**Biofilm matrix proteins of Pseudomonas brenneri grown alone or with Bacillus thuringiensis strains**

Pseudomonas brenneri, a wastewater isolate, was grown as a biofilm either alone or together with one of three Bacillus thuringiensis strains (K2, B8 or C28). The strains come from a study of B. thuringiensis variants that arise during biofilm evolution, lose the ability to sporulate and make less of the matrix protein TasA. The extracellular matrix was extracted from each biofilm with formaldehyde and sodium hydroxide, then dialysed, and the P. brenneri proteins in it were compared across the four conditions.

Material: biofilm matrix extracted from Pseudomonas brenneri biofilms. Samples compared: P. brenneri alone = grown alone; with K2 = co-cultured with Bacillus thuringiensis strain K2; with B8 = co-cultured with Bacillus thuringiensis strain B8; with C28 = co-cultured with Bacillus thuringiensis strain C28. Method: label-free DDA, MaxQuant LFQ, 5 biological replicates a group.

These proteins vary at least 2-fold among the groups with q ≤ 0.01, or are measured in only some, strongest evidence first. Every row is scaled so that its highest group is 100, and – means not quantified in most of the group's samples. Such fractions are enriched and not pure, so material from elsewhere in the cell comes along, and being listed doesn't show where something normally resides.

- BFEJIKAD_04397 – putative sugar-binding periplasmic protein: P. brenneri alone = 100, with K2 = 6, with B8 = 3, with C28 = 6
- BFEJIKAD_00626 – L-cystine-binding protein FliY: P. brenneri alone = 100, with K2 = 32, with B8 = 20, with C28 = 21
- BFEJIKAD_01484 – Leucine-, isoleucine-, valine-, threonine-, and alanine-binding protein: P. brenneri alone = 100, with K2 = 19, with B8 = 18, with C28 = 25
- BFEJIKAD_04641 – Glutamate/aspartate import solute-binding protein: P. brenneri alone = 100, with K2 = 28, with B8 = 29, with C28 = 29
- BFEJIKAD_00549 – ABC transporter arginine-binding protein 1: P. brenneri alone = 100, with K2 = 41, with B8 = 44, with C28 = 56
- BFEJIKAD_01001 – Chaperone protein DnaK: P. brenneri alone = 30, with K2 = 47, with B8 = 57, with C28 = 100
- BFEJIKAD_05638 – Porin-like protein NicP: P. brenneri alone = 100, with K2 = 54, with B8 = 48, with C28 = 34
- BFEJIKAD_02081 – Glutaminase-asparaginase: P. brenneri alone = 100, with K2 = 33, with B8 = –, with C28 = 28
- BFEJIKAD_02082 – Ribose import binding protein RbsB: P. brenneri alone = 100, with K2 = 47, with B8 = 38, with C28 = 42
- BFEJIKAD_04344 – Glycerophosphodiester phosphodiesterase: P. brenneri alone = 100, with K2 = 35, with B8 = –, with C28 = 44
- BFEJIKAD_00490 – L-cystine-binding protein FliY: P. brenneri alone = 100, with K2 = 42, with B8 = 40, with C28 = 41
- BFEJIKAD_00531 – Porin D: P. brenneri alone = 100, with K2 = 43, with B8 = 39, with C28 = 37
- BFEJIKAD_05625 – Putrescine-binding periplasmic protein SpuD: P. brenneri alone = 100, with K2 = 37, with B8 = 45, with C28 = 39
- BFEJIKAD_02370 – Trigger factor: P. brenneri alone = 40, with K2 = 96, with B8 = 100, with C28 = 65
- BFEJIKAD_01378 – Peptidoglycan-associated lipoprotein: P. brenneri alone = 100, with K2 = 40, with B8 = 40, with C28 = 33
- BFEJIKAD_05509 – Protein YceI: P. brenneri alone = 100, with K2 = 44, with B8 = 42, with C28 = 67
- BFEJIKAD_01433 – Enolase: P. brenneri alone = 47, with K2 = 53, with B8 = 57, with C28 = 100
- BFEJIKAD_04898 – 30S ribosomal protein S9: P. brenneri alone = 41, with K2 = 84, with B8 = 100, with C28 = 47
- BFEJIKAD_04442 – Major cold shock protein CspA: P. brenneri alone = 100, with K2 = 52, with B8 = 56, with C28 = 49
- BFEJIKAD_04011 – hypothetical protein: P. brenneri alone = 100, with K2 = –, with B8 = –, with C28 = 46
- BFEJIKAD_02849 – Molybdate-binding protein ModA: P. brenneri alone = 100, with K2 = 48, with B8 = 47, with C28 = 74
- BFEJIKAD_00004 – hypothetical protein: P. brenneri alone = 84, with K2 = –, with B8 = –, with C28 = 100
- BFEJIKAD_03121 – Thiol peroxidase: P. brenneri alone = –, with K2 = 100, with B8 = –, with C28 = –

Periplasmic substrate-binding proteins of ABC transporters peak in the single-species matrix, for amino acids, sugars, ribose, putrescine and molybdate, as do outer membrane porins and peptidoglycan-associated lipoprotein. The cytoplasmic chaperones DnaK and trigger factor and the glycolytic enzyme enolase are higher in the co-cultures. These are highly conserved proteins, and the co-culture matrix also contains Bacillus protein, so peptides shared between species may contribute to their signal.